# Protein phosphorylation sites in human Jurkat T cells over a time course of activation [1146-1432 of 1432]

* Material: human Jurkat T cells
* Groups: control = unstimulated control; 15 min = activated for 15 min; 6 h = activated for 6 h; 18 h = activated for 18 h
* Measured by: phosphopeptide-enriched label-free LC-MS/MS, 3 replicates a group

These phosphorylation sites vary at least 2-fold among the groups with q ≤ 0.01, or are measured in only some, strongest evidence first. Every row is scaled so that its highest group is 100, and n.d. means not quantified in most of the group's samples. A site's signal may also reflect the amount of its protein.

* SH2D2A S217 [Q9NP31] [control = n.d., 15 min = n.d., 6 h = 44, 18 h = 100]
* HELZ S1317 [P42694] [control = 100, 15 min = 76, 6 h = 46, 18 h = 91]
* PRRC2C S1544 [Q9Y520] [control = 100, 15 min = 59, 6 h = 42, 18 h = 79]
* SATB1 T630 [Q01826] [control = 100, 15 min = n.d., 6 h = 41, 18 h = n.d.]
* ESYT2 T753 [A0FGR8] [control = 39, 15 min = 100, 6 h = 73, 18 h = 87]
* YLPM1 S1119 [P49750] [control = 60, 15 min = 100, 6 h = n.d., 18 h = 31]
* ACIN1 S240 [Q9UKV3] [control = 50, 15 min = 61, 6 h = 100, 18 h = 48]
* PAXBP1 S262 [Q9Y5B6] [control = 44, 15 min = 61, 6 h = 96, 18 h = 100]
* KIF4A S801 [O95239] [control = 100, 15 min = 100, 6 h = 49, 18 h = 55]
* DDX17 S599 [Q92841] [control = 56, 15 min = 100, 6 h = n.d., 18 h = 48]
* THRAP3 S575 [Q9Y2W1] [control = n.d., 15 min = 100, 6 h = 47, 18 h = n.d.]
* PPP1R18 S224 [Q6NYC8] [control = 45, 15 min = 87, 6 h = 100, 18 h = 91]
* PHF3 S1952 [Q92576] [control = 100, 15 min = n.d., 6 h = n.d., 18 h = 41]
* ADGRE5 S831 [P48960] [control = 39, 15 min = 100, 6 h = 96, 18 h = 71]
* BLTP2 T2197 and/or S2199 [Q14667] [control = n.d., 15 min = n.d., 6 h = 44, 18 h = 100]
* JUNB S251 [P17275] [control = n.d., 15 min = n.d., 6 h = 100, 18 h = 45]
* SRSF11 S207 [Q05519] [control = 51, 15 min = 100, 6 h = 41, 18 h = 65]
* MAP1S S655 [Q66K74] [control = 98, 15 min = 100, 6 h = 45, 18 h = 65]
* ZBTB7A S337 [O95365] [control = 100, 15 min = 92, 6 h = 41, 18 h = 97]
* SMCR8 S417 [Q8TEV9] [control = 100, 15 min = 75, 6 h = 41, 18 h = 56]
* CD5 S483 [P06127] [control = n.d., 15 min = 42, 6 h = 70, 18 h = 100]
* UPF3B S310 [Q9BZI7] [control = 100, 15 min = 95, 6 h = 56, 18 h = 46]
* DNMBP S1486 [Q6XZF7] [control = 48, 15 min = 65, 6 h = 100, 18 h = 41]
* WRNIP1 T116 [Q96S55] [control = 100, 15 min = 88, 6 h = 46, 18 h = 79]
* ISCU S14 [Q9H1K1] [control = 100, 15 min = 68, 6 h = 47, 18 h = 87]
* OSBP S240 [P22059] [control = 47, 15 min = 62, 6 h = 62, 18 h = 100]
* RAD18 S103 [Q9NS91] [control = 57, 15 min = 87, 6 h = 100, 18 h = 49]
* EIF4H S21 [Q15056] [control = 41, 15 min = 85, 6 h = 100, 18 h = 51]
* RANBP2 T779 [P49792] [control = n.d., 15 min = 84, 6 h = 41, 18 h = 100]
* CASP2 S157 [P42575] [control = 40, 15 min = 100, 6 h = n.d., 18 h = n.d.]
* ZC3H13 T364 [Q5T200] [control = 71, 15 min = 65, 6 h = 40, 18 h = 100]
* IWS1 S250 [Q96ST2] [control = 100, 15 min = 86, 6 h = 47, 18 h = 61]
* SPN S365 [P16150] [control = 100, 15 min = 74, 6 h = 76, 18 h = 43]
* SRRM2 S1581 and/or S1582 [Q9UQ35] [control = 95, 15 min = 100, 6 h = 44, 18 h = 47]
* EEF1B2 S8 [P24534] [control = n.d., 15 min = n.d., 6 h = 49, 18 h = 100]
* SYNRG S752 [Q9UMZ2] [control = 78, 15 min = 100, 6 h = 48, 18 h = 100]
* TLE3 S240 [Q04726] [control = 69, 15 min = 68, 6 h = 100, 18 h = 44]
* RBM10 S89 [P98175] [control = 52, 15 min = 45, 6 h = 72, 18 h = 100]
* IARS1 S1047 [P41252] [control = 53, 15 min = 47, 6 h = 46, 18 h = 100]
* ANKRD27 S962 [Q96NW4] [control = 100, 15 min = 71, 6 h = 60, 18 h = 47]
* MKI67 S1207 [P46013] [control = 77, 15 min = 47, 6 h = 60, 18 h = 100]
* JMJD1C S317 [Q15652] [control = 42, 15 min = 100, 6 h = 85, 18 h = 100]
* KIF1B S1057 [O60333] [control = 100, 15 min = 62, 6 h = 48, 18 h = 53]
* NCAPD3 S1384 [P42695] [control = 100, 15 min = 71, 6 h = 69, 18 h = 47]
* LUC7L2 S347 [Q9Y383] [control = 45, 15 min = 67, 6 h = 43, 18 h = 100]
* RNH1 S2 [P13489] [control = 41, 15 min = 100, 6 h = 68, 18 h = 63]
* NFKB1 S907 [P19838] [control = 43, 15 min = 56, 6 h = 100, 18 h = 93]
* UBXN7 S288 [O94888] [control = 84, 15 min = 71, 6 h = 44, 18 h = 100]
* ATAD2B S16 [Q9ULI0] [control = 46, 15 min = 54, 6 h = 100, 18 h = 69]
* GIGYF2 S236 [Q6Y7W6] [control = 43, 15 min = 86, 6 h = 42, 18 h = 100]
* CDCA5 S75 [Q96FF9] [control = 44, 15 min = 97, 6 h = 100, 18 h = 53]
* SEC16A S1964 [O15027] [control = 45, 15 min = 100, 6 h = 78, 18 h = 71]
* SENP3 S232 [Q9H4L4] [control = 50, 15 min = 100, 6 h = 44, 18 h = 72]
* C2CD5 S852 [Q86YS7] [control = 100, 15 min = 70, 6 h = 46, 18 h = 98]
* BLTP3A S1106 [Q6BDS2] [control = 100, 15 min = 55, 6 h = 60, 18 h = 44]
* SRSF10 S253 [O75494] [control = 72, 15 min = 100, 6 h = 65, 18 h = 45]
* MAP1A S644 [P78559] [control = 100, 15 min = 66, 6 h = 49, 18 h = 61]
* MCM4 S120 [P33991] [control = 100, 15 min = 49, 6 h = 71, 18 h = 85]
* MIER3 S52 and/or S53 [Q7Z3K6] [control = 100, 15 min = 98, 6 h = 48, 18 h = 71]
* PDS5B T1121 [Q9NTI5] [control = 74, 15 min = 47, 6 h = 50, 18 h = 100]
* JADE3 S774 [Q92613] [control = 59, 15 min = 72, 6 h = 100, 18 h = 50]
* TNIP1 S266 [Q15025] [control = 100, 15 min = 93, 6 h = 41, 18 h = n.d.]
* UBR4 S181 [Q5T4S7] [control = 47, 15 min = 50, 6 h = 45, 18 h = 100]
* LMO7 S895 [Q8WWI1] [control = 84, 15 min = 52, 6 h = 48, 18 h = 100]
* CBX5 S92 [P45973] [control = 99, 15 min = 49, 6 h = 64, 18 h = 100]
* SRSF7 S192 [Q16629] [control = 43, 15 min = 100, 6 h = 76, 18 h = 54]
* WDHD1 S868 [O75717] [control = 100, 15 min = 89, 6 h = 43, 18 h = 57]
* TNKS1BP1 S1666 [Q9C0C2] [control = 100, 15 min = 99, 6 h = 61, 18 h = 45]
* HMGCR S872 [P04035] [control = 50, 15 min = 56, 6 h = 68, 18 h = 100]
* URI1 S442 [O94763] [control = 88, 15 min = 100, 6 h = 52, 18 h = 46]
* SORBS3 S544 [O60504] [control = 47, 15 min = 73, 6 h = 100, 18 h = 73]
* RNF31 S466 [Q96EP0] [control = n.d., 15 min = 58, 6 h = 46, 18 h = 100]
* NUP214 S433 [P35658] [control = 45, 15 min = 100, 6 h = 81, 18 h = 49]
* MDC1 S329 [Q14676] [control = 83, 15 min = 100, 6 h = 44, 18 h = 85]
* SCRIB T475 [Q14160] [control = 55, 15 min = 68, 6 h = 47, 18 h = 100]
* SUN2 T107 and/or S112 and/or S113 [Q9UH99] [control = 44, 15 min = 69, 6 h = 100, 18 h = 59]
* CRACR2A S26 [Q9BSW2] [control = 99, 15 min = 100, 6 h = 47, 18 h = n.d.]
* TESPA1 S4 and/or T9 and/or S10 [A2RU30] [control = 100, 15 min = 71, 6 h = 44, 18 h = n.d.]
* PHF6 S199 [Q8IWS0] [control = 59, 15 min = 49, 6 h = 100, 18 h = 46]
* BRPF1 S860 [P55201] [control = 47, 15 min = 75, 6 h = 100, 18 h = n.d.]
* DNTTIP2 T129 [Q5QJE6] [control = 100, 15 min = 64, 6 h = n.d., 18 h = 43]
* SPEN T1947 [Q96T58] [control = 100, 15 min = 59, 6 h = n.d., 18 h = 47]
* TXLNA S515 [P40222] [control = 45, 15 min = 71, 6 h = 96, 18 h = 100]
* PRDM2 S914 [Q13029] [control = n.d., 15 min = 43, 6 h = 100, 18 h = n.d.]
* PHF3 S1898 [Q92576] [control = n.d., 15 min = 83, 6 h = 100, 18 h = 47]
* CDK12 S1083 [Q9NYV4] [control = 100, 15 min = n.d., 6 h = 44, 18 h = n.d.]
* IWS1 S398 [Q96ST2] [control = 94, 15 min = 95, 6 h = 47, 18 h = 100]
* SRF S224 [P11831] [control = 100, 15 min = 95, 6 h = 44, 18 h = 90]
* MAP1A S899 [P78559] [control = 61, 15 min = 100, 6 h = 58, 18 h = 44]
* MINDY1 S441 [Q8N5J2] [control = 100, 15 min = 68, 6 h = 49, 18 h = 98]
* FAM117B S449 [Q6P1L5] [control = 100, 15 min = 65, 6 h = n.d., 18 h = 45]
* TJP2 S170 and/or S174 [Q9UDY2] [control = 93, 15 min = 100, 6 h = 83, 18 h = 47]
* LMO7 S805 [Q8WWI1] [control = 48, 15 min = n.d., 6 h = n.d., 18 h = 100]
* PIKFYVE S307 [Q9Y2I7] [control = 91, 15 min = 75, 6 h = 48, 18 h = 100]
* CHERP S822 and/or S823 [Q8IWX8] [control = n.d., 15 min = 100, 6 h = 55, 18 h = n.d.]
* PDS5B S1259 [Q9NTI5] [control = 47, 15 min = 70, 6 h = 100, 18 h = 69]
* BCLAF1 S290 [Q9NYF8] [control = 71, 15 min = 100, 6 h = 49, 18 h = 84]
* GTF2F1 T331 [P35269] [control = 80, 15 min = 65, 6 h = 47, 18 h = 100]
* EXO1 S610 [Q9UQ84] [control = 100, 15 min = n.d., 6 h = 44, 18 h = 43]
* SAMM50 S243 [Q9Y512] [control = 100, 15 min = 72, 6 h = 44, 18 h = n.d.]
* FOXK2 S30 [Q01167] [control = 100, 15 min = 67, 6 h = 74, 18 h = 50]
* RSF1 S622 and/or S629 [Q96T23] [control = 46, 15 min = 63, 6 h = 100, 18 h = 70]
* FAM117A S207 [Q9C073] [control = 93, 15 min = 52, 6 h = 49, 18 h = 100]
* TCEAL3 S30 [Q969E4] [control = 100, 15 min = 68, 6 h = 46, 18 h = 88]
* RASAL3 S994 [Q86YV0] [control = 55, 15 min = 48, 6 h = n.d., 18 h = 100]
* DENND4C S1623 [Q5VZ89] [control = 100, 15 min = 90, 6 h = 82, 18 h = 47]
* ARHGAP27 S632 [Q6ZUM4] [control = 100, 15 min = 65, 6 h = 46, 18 h = 70]
* RPS6 S235 [P62753] [control = 48, 15 min = 96, 6 h = 74, 18 h = 100]
* HTATSF1 S676 [O43719] [control = 100, 15 min = 78, 6 h = 49, 18 h = 95]
* AFF3 S881 [P51826] [control = 46, 15 min = 75, 6 h = 78, 18 h = 100]
* MTA1 T564 [Q13330] [control = 82, 15 min = 50, 6 h = 49, 18 h = 100]
* ATG2A S1449 [Q2TAZ0] [control = 100, 15 min = 53, 6 h = n.d., 18 h = 44]
* NSD3 S150 [Q9BZ95] [control = n.d., 15 min = 59, 6 h = 34, 18 h = 100]
* CCDC61 T285 [Q9Y6R9] [control = 58, 15 min = 100, 6 h = 45, 18 h = 50]
* TNKS1BP1 S893 [Q9C0C2] [control = 100, 15 min = 67, 6 h = 46, 18 h = 76]
* RBM34 S28 [P42696] [control = 62, 15 min = 44, 6 h = 100, 18 h = 74]
* RRBP1 S1277 [Q9P2E9] [control = 45, 15 min = 54, 6 h = 88, 18 h = 100]
* PPP1R12A S507 [O14974] [control = 46, 15 min = 100, 6 h = n.d., 18 h = n.d.]
* SEC62 T158 [Q99442] [control = 65, 15 min = 76, 6 h = 46, 18 h = 100]
* BNIP2 S114 [Q12982] [control = 100, 15 min = 95, 6 h = 49, 18 h = n.d.]
* GTF2I T558 [P78347] [control = 100, 15 min = 45, 6 h = 70, 18 h = 72]
* ESCO2 S75 [Q56NI9] [control = 100, 15 min = 64, 6 h = 50, 18 h = 64]
* ENO1 S419 [P06733] [control = 60, 15 min = n.d., 6 h = 100, 18 h = 47]
* LYSMD2 S5 [Q8IV50] [control = 85, 15 min = 45, 6 h = 82, 18 h = 100]
* FXR1 S406 [P51114] [control = 100, 15 min = 86, 6 h = n.d., 18 h = 49]
* CARD11 S512 [Q9BXL7] [control = 100, 15 min = 64, 6 h = 48, 18 h = 71]
* TOP2A S1374 [P11388] [control = 83, 15 min = 100, 6 h = 50, 18 h = 69]
* POC5 S105 [Q8NA72] [control = 49, 15 min = 90, 6 h = n.d., 18 h = 100]
* SF3B1 T227 [O75533] [control = 85, 15 min = 100, 6 h = 46, 18 h = 88]
* THRAP3 S560 [Q9Y2W1] [control = 100, 15 min = n.d., 6 h = 45, 18 h = n.d.]
* VRK3 S136 [Q8IV63] [control = 100, 15 min = 46, 6 h = 47, 18 h = 93]
* NUP210 T1844 [Q8TEM1] [control = 49, 15 min = 100, 6 h = 97, 18 h = 96]
* GIT1 S592 [Q9Y2X7] [control = 48, 15 min = 100, 6 h = 66, 18 h = 72]
* SRRM2 T2022 [Q9UQ35] [control = 92, 15 min = 72, 6 h = 100, 18 h = 47]
* KDM2B S497 [Q8NHM5] [control = n.d., 15 min = 100, 6 h = 87, 18 h = 47]
* INCENP S197 [Q9NQS7] [control = 50, 15 min = 63, 6 h = 100, 18 h = n.d.]
* MPHOSPH8 S392 [Q99549] [control = 46, 15 min = 100, 6 h = 61, 18 h = n.d.]
* BCLAF1 S198 [Q9NYF8] [control = 76, 15 min = 100, 6 h = 48, 18 h = 81]
* SRSF7 S163 [Q16629] [control = 68, 15 min = 84, 6 h = 100, 18 h = 46]
* LIG1 T183 [P18858] [control = 97, 15 min = 85, 6 h = 50, 18 h = 100]
* SRRM2 S2020 [Q9UQ35] [control = 92, 15 min = 72, 6 h = 100, 18 h = 48]
* PDCD6IP S712 [Q8WUM4] [control = 46, 15 min = 52, 6 h = n.d., 18 h = 100]
* CHD1 S1689 [O14646] [control = 60, 15 min = 100, 6 h = 47, 18 h = 90]
* TOP2B S1526 [Q02880] [control = 47, 15 min = 61, 6 h = 100, 18 h = 63]
* TCOF1 T983 [Q13428] [control = 100, 15 min = 99, 6 h = 53, 18 h = 46]
* PI4KB S511 [Q9UBF8] [control = 63, 15 min = 53, 6 h = 48, 18 h = 100]
* ARK2N S145 [Q96B23] [control = n.d., 15 min = 48, 6 h = 74, 18 h = 100]
* SRRM2 T1434 [Q9UQ35] [control = 51, 15 min = 61, 6 h = 100, 18 h = 49]
* MKI67 T1923 [P46013] [control = 59, 15 min = 49, 6 h = n.d., 18 h = 100]
* TSC2 S939 [P49815] [control = 100, 15 min = 49, 6 h = 82, 18 h = 48]
* MGMT S201 [P16455] [control = 58, 15 min = 48, 6 h = 100, 18 h = 51]
* MAP1A T504 [P78559] [control = n.d., 15 min = 100, 6 h = 80, 18 h = 46]
* ANLN S54 [Q9NQW6] [control = 100, 15 min = 78, 6 h = 91, 18 h = 48]
* TAOK3 S442 [Q9H2K8] [control = 100, 15 min = 77, 6 h = 50, 18 h = 90]
* SUMO1 S2 [P63165] [control = 100, 15 min = 82, 6 h = 48, 18 h = 69]
* ATAD2B S1347 [Q9ULI0] [control = 79, 15 min = 100, 6 h = 47, 18 h = 90]
* ACAP1 T739 [Q15027] [control = 100, 15 min = 63, 6 h = 55, 18 h = 50]
* TNFAIP3 S645 [P21580] [control = n.d., 15 min = 42, 6 h = 100, 18 h = 88]
* SRSF2 T25 [Q01130] [control = 100, 15 min = 73, 6 h = 49, 18 h = 87]
* NCBP3 S25 [Q53F19] [control = 99, 15 min = 100, 6 h = 47, 18 h = 85]
* POLR2M S270 [P0CAP2] [control = 71, 15 min = 50, 6 h = 100, 18 h = 77]
* LAMTOR1 S27 [Q6IAA8] [control = 49, 15 min = 74, 6 h = 100, 18 h = 97]
* CEP192 S1200 [Q8TEP8] [control = n.d., 15 min = 50, 6 h = 100, 18 h = 85]
* THRAP3 S698 [Q9Y2W1] [control = n.d., 15 min = 100, 6 h = 89, 18 h = 49]
* ZNHIT6 S25 [Q9NWK9] [control = 100, 15 min = 66, 6 h = 49, 18 h = 80]
* BAD S118 [Q92934] [control = n.d., 15 min = 49, 6 h = 100, 18 h = 57]
* MOB1A S2 [Q9H8S9] [control = 100, 15 min = 95, 6 h = 50, 18 h = 83]
* SUB1 S17 [P53999] [control = 49, 15 min = 87, 6 h = 95, 18 h = 100]
* TTC28 S2224 [Q96AY4] [control = 48, 15 min = 100, 6 h = 80, 18 h = 63]
* CIT S1971 [O14578] [control = 100, 15 min = 85, 6 h = 50, 18 h = 74]
* SH3KBP1 S587 [Q96B97] [control = 100, 15 min = 49, 6 h = 66, 18 h = 88]
* GLCCI1 S258 [Q86VQ1] [control = 100, 15 min = 60, 6 h = 48, 18 h = n.d.]
* KRI1 S639 [Q8N9T8] [control = n.d., 15 min = n.d., 6 h = 100, 18 h = 48]
* GTF2F1 T389 [P35269] [control = 100, 15 min = 87, 6 h = 50, 18 h = 78]
* ABL1 S569 [P00519] [control = 61, 15 min = 49, 6 h = 50, 18 h = 100]
* PWP1 S485 [Q13610] [control = n.d., 15 min = 50, 6 h = 75, 18 h = 100]
* ZC3H8 T32 [Q8N5P1] [control = 78, 15 min = 50, 6 h = n.d., 18 h = 100]
* BCOR S1166 [Q6W2J9] [control = 50, 15 min = 100, 6 h = n.d., 18 h = n.d.]
* SENP7 S443 and/or S444 [Q9BQF6] [control = 49, 15 min = 78, 6 h = 100, 18 h = 72]
* TRA2B S39 [P62995] [control = 100, 15 min = 92, 6 h = n.d., 18 h = 47]
* INO80B S127 [Q9C086] [control = 96, 15 min = 50, 6 h = 66, 18 h = 100]
* IQSEC1 S925 [Q6DN90] [control = 100, 15 min = 75, 6 h = 50, 18 h = 63]
* CDK11A T583 [Q9UQ88] [control = 99, 15 min = 67, 6 h = 50, 18 h = 100]
* PRPF40A S903 [O75400] [control = 28, 15 min = 100, 6 h = n.d., 18 h = 69]
* CDCA7L S139 [Q96GN5] [control = 73, 15 min = 100, 6 h = 64, 18 h = 50]
* BYSL S98 [Q13895] [control = 50, 15 min = 100, 6 h = 92, 18 h = 65]
* PHF6 S138 [Q8IWS0] [control = n.d., 15 min = 84, 6 h = 100, 18 h = 52]
* PPIG S254 and/or S256 and/or S257 [Q13427] [control = n.d., 15 min = 75, 6 h = 100, 18 h = 56]
* AAK1 S670 [Q2M2I8] [control = 100, 15 min = 50, 6 h = n.d., 18 h = 61]
* FNBP4 S464 [Q8N3X1] [control = 100, 15 min = n.d., 6 h = 41, 18 h = n.d.]
* BCL2L13 S426 [Q9BXK5] [control = n.d., 15 min = 56, 6 h = 80, 18 h = 100]
* AFDN S1275 [P55196] [control = 100, 15 min = n.d., 6 h = n.d., 18 h = 46]
* NUF2 S247 [Q9BZD4] [control = n.d., 15 min = 48, 6 h = n.d., 18 h = 100]
* TRA2A S96 [Q13595] [control = n.d., 15 min = 100, 6 h = 46, 18 h = 81]
* ZC3HC1 S338 [Q86WB0] [control = n.d., 15 min = n.d., 6 h = 100, 18 h = 56]
* PSD4 S134 [Q8NDX1] [control = 57, 15 min = n.d., 6 h = 100, 18 h = n.d.]
* SRSF2 S187 [Q01130] [control = n.d., 15 min = 52, 6 h = 100, 18 h = n.d.]
* CFAP70 S6 [Q5T0N1] [control = 100, 15 min = n.d., 6 h = n.d., 18 h = 77]
* SSR3 S105 [Q9UNL2] [control = n.d., 15 min = 100, 6 h = 55, 18 h = n.d.]
* CHAF1B T433 [Q13112] [control = 100, 15 min = 88, 6 h = n.d., 18 h = 60]
* BOP1 S573 [Q14137] [control = 100, 15 min = 76, 6 h = n.d., 18 h = 55]
* PIMREG S131 [Q9BSJ6] [control = 100, 15 min = 49, 6 h = n.d., 18 h = 61]
* H1-5 S173 [P16401] [control = n.d., 15 min = 57, 6 h = 100, 18 h = 91]
* UBE2O S839 [Q9C0C9] [control = n.d., 15 min = 53, 6 h = 100, 18 h = 78]
* U2SURP S49 [O15042] [control = 62, 15 min = 71, 6 h = n.d., 18 h = 100]
* UBR4 S1760 [Q5T4S7] [control = n.d., 15 min = 100, 6 h = n.d., 18 h = 74]
* PJA2 S308 [O43164] [control = 86, 15 min = 60, 6 h = 100, 18 h = n.d.]
* GPATCH8 S1107 [Q9UKJ3] [control = 66, 15 min = n.d., 6 h = 100, 18 h = 75]
* ERCC5 S156 and/or S157 [P28715] [control = 100, 15 min = 51, 6 h = 90, 18 h = n.d.]
* ZNF106 S1328 [Q9H2Y7] [control = n.d., 15 min = 69, 6 h = 100, 18 h = n.d.]
* CDS2 S21 [O95674] [control = 55, 15 min = 48, 6 h = n.d., 18 h = 100]
* SRRM2 S973 [Q9UQ35] [control = 49, 15 min = n.d., 6 h = n.d., 18 h = 100]
* HNRNPC S162 [P07910] [control = 65, 15 min = 100, 6 h = 77, 18 h = n.d.]
* BCR S459 [P11274] [control = 84, 15 min = n.d., 6 h = 68, 18 h = 100]
* FOXJ3 S223 [Q9UPW0] [control = 100, 15 min = 67, 6 h = n.d., 18 h = 85]
* DDX54 S75 [Q8TDD1] [control = n.d., 15 min = n.d., 6 h = 70, 18 h = 100]
* WDR33 S1210 [Q9C0J8] [control = n.d., 15 min = 83, 6 h = n.d., 18 h = 100]
* NKAPD1 S137 [Q6ZUT1] [control = 100, 15 min = n.d., 6 h = 70, 18 h = n.d.]
* UBE2O S87 and/or S89 [Q9C0C9] [control = 100, 15 min = 81, 6 h = n.d., 18 h = 59]
* JUND S259 [P17535] [control = n.d., 15 min = n.d., 6 h = 100, 18 h = 72]
* NCOA5 S9 [Q9HCD5] [control = n.d., 15 min = 74, 6 h = 100, 18 h = 66]
* NSD2 T422 [O96028] [control = 100, 15 min = n.d., 6 h = 69, 18 h = n.d.]
* EIF4B T420 [P23588] [control = 70, 15 min = n.d., 6 h = 100, 18 h = n.d.]
* SRRM2 S497 and/or T499 [Q9UQ35] [control = 75, 15 min = n.d., 6 h = 100, 18 h = n.d.]
* TPX2 S293 [Q9ULW0] [control = 63, 15 min = 99, 6 h = n.d., 18 h = 100]
* THEMIS S584 [Q8N1K5] [control = 81, 15 min = 75, 6 h = 100, 18 h = n.d.]
* RGS14 S203 [O43566] [control = 100, 15 min = n.d., 6 h = 74, 18 h = n.d.]
* SRRM2 S1073 [Q9UQ35] [control = 69, 15 min = n.d., 6 h = 100, 18 h = n.d.]
* ILF3 S482 [Q12906] [control = 100, 15 min = n.d., 6 h = n.d., 18 h = 78]
* RPRD2 S485 [Q5VT52] [control = n.d., 15 min = 100, 6 h = 96, 18 h = 75]
* FRA10AC1 S283 [Q70Z53] [control = 64, 15 min = 62, 6 h = n.d., 18 h = 100]
* RNPS1 S251 [Q15287] [control = 76, 15 min = 100, 6 h = n.d., 18 h = 75]
* AFF1 S199 and/or S212 [P51825] [control = 76, 15 min = 100, 6 h = n.d., 18 h = n.d.]
* TOPORS S585 [Q9NS56] [control = n.d., 15 min = 100, 6 h = n.d., 18 h = 76]
* LMNB2 S421 [Q03252] [control = 69, 15 min = 100, 6 h = n.d., 18 h = n.d.]
* INCENP S480 [Q9NQS7] [control = n.d., 15 min = n.d., 6 h = 100, 18 h = 75]
* RAF1 S642 [P04049] [control = n.d., 15 min = n.d., 6 h = 100, 18 h = 80]
* PRKAR1B S83 [P31321] [control = 100, 15 min = 70, 6 h = n.d., 18 h = n.d.]
* TBC1D5 S538 [Q92609] [control = 100, 15 min = 90, 6 h = 79, 18 h = n.d.]
* CLASP2 S370 [O75122] [control = 100, 15 min = 79, 6 h = n.d., 18 h = n.d.]
* PALM2AKAP2 S1009 [Q9Y2D5] [control = n.d., 15 min = 83, 6 h = 83, 18 h = 100]
* URI1 S372 [O94763] [control = n.d., 15 min = 91, 6 h = n.d., 18 h = 100]
* ACIN1 S591 and/or S595 [Q9UKV3] [control = n.d., 15 min = n.d., 6 h = 79, 18 h = 100]
* RB1 T823 [P06400] [control = n.d., 15 min = 100, 6 h = 77, 18 h = n.d.]
* GTF2I S823 [P78347] [control = 100, 15 min = 81, 6 h = n.d., 18 h = 81]
* DPYSL2 T521 [Q16555] [control = n.d., 15 min = 77, 6 h = n.d., 18 h = 100]
* PPHLN1 S208 [Q8NEY8] [control = 100, 15 min = n.d., 6 h = 83, 18 h = n.d.]
* VPS50 S561 [Q96JG6] [control = 100, 15 min = 84, 6 h = n.d., 18 h = 92]
* ARHGEF6 S225 [Q15052] [control = n.d., 15 min = 84, 6 h = 84, 18 h = 100]
* RBM15B T631 [Q8NDT2] [control = 87, 15 min = n.d., 6 h = n.d., 18 h = 100]
* SNX17 S409 [Q15036] [control = 100, 15 min = 91, 6 h = n.d., 18 h = 84]
* RABL6 S470 [Q3YEC7] [control = n.d., 15 min = 100, 6 h = 85, 18 h = n.d.]
* KANSL1 S249 [Q7Z3B3] [control = 86, 15 min = 100, 6 h = n.d., 18 h = 100]
* PRPF38A S277 [Q8NAV1] [control = 100, 15 min = 86, 6 h = n.d., 18 h = n.d.]
* BAZ1B S312 [Q9UIG0] [control = 100, 15 min = 96, 6 h = n.d., 18 h = 85]
* ZNF800 S462 [Q2TB10] [control = 100, 15 min = 93, 6 h = n.d., 18 h = 85]
* HECTD1 S357 [Q9ULT8] [control = n.d., 15 min = 100, 6 h = 86, 18 h = n.d.]
* STXBP5 S782 and/or S785 [Q5T5C0] [control = 100, 15 min = n.d., 6 h = n.d., 18 h = 93]
* SKP2 S64 [Q13309] [control = 92, 15 min = 100, 6 h = n.d., 18 h = n.d.]
* PCBP2 S189 [Q15366] [control = 100, 15 min = n.d., 6 h = 91, 18 h = 92]
* BRMS1 S237 [Q9HCU9] [control = 93, 15 min = n.d., 6 h = 100, 18 h = n.d.]
* RBM10 S723 [P98175] [control = 100, 15 min = 98, 6 h = 95, 18 h = n.d.]
* BAZ1B S160 [Q9UIG0] [control = n.d., 15 min = 97, 6 h = 100, 18 h = n.d.]
* GIT1 Y598 [Q9Y2X7] [control = n.d., 15 min = 100, 6 h = n.d., 18 h = n.d.]
* USP24 S1943 [Q9UPU5] [control = n.d., 15 min = n.d., 6 h = n.d., 18 h = 100]
* CCDC12 S165 [Q8WUD4] [control = n.d., 15 min = n.d., 6 h = 100, 18 h = n.d.]
* TOR1AIP1 S215 [Q5JTV8] [control = n.d., 15 min = n.d., 6 h = 100, 18 h = n.d.]
* YY1 S118 [P25490] [control = 100, 15 min = n.d., 6 h = n.d., 18 h = n.d.]
* REPS1 S162 [Q96D71] [control = 100, 15 min = n.d., 6 h = n.d., 18 h = n.d.]
* CD69 S13 [Q07108] [control = n.d., 15 min = n.d., 6 h = n.d., 18 h = 100]
* NIPBL S892 [Q6KC79] [control = n.d., 15 min = n.d., 6 h = n.d., 18 h = 100]
* H1-4 S187 [P10412] [control = n.d., 15 min = n.d., 6 h = 100, 18 h = n.d.]
* ETS1 S267 [P14921] [control = n.d., 15 min = n.d., 6 h = n.d., 18 h = 100]
* ZMYND8 S486 [Q9ULU4] [control = 100, 15 min = n.d., 6 h = n.d., 18 h = n.d.]
* SPDYE6 S294 [P0CI01] [control = n.d., 15 min = n.d., 6 h = 100, 18 h = n.d.]
* MAP1S S632 [Q66K74] [control = n.d., 15 min = n.d., 6 h = 100, 18 h = n.d.]
* SRSF3 S148 and/or S150 and/or S152 [P84103] [control = n.d., 15 min = n.d., 6 h = n.d., 18 h = 100]
* SNX17 S434 [Q15036] [control = n.d., 15 min = n.d., 6 h = n.d., 18 h = 100]
* FOXJ3 S221 [Q9UPW0] [control = n.d., 15 min = n.d., 6 h = 100, 18 h = n.d.]
* RPTOR S722 [Q8N122] [control = n.d., 15 min = 100, 6 h = n.d., 18 h = n.d.]
* CHAF1B S538 [Q13112] [control = n.d., 15 min = n.d., 6 h = n.d., 18 h = 100]
* RANBP2 S2246 [P49792] [control = n.d., 15 min = n.d., 6 h = n.d., 18 h = 100]
* SRRM2 Y2693 [Q9UQ35] [control = n.d., 15 min = n.d., 6 h = 100, 18 h = n.d.]
* ABI1 S225 [Q8IZP0] [control = n.d., 15 min = n.d., 6 h = n.d., 18 h = 100]
* EP300 S1038 [Q09472] [control = n.d., 15 min = n.d., 6 h = 100, 18 h = n.d.]
* PLEKHA6 S995 and/or T1000 and/or S1003 [Q9Y2H5] [control = 100, 15 min = n.d., 6 h = n.d., 18 h = n.d.]
* CCAR2 S678 [Q8N163] [control = n.d., 15 min = n.d., 6 h = 100, 18 h = n.d.]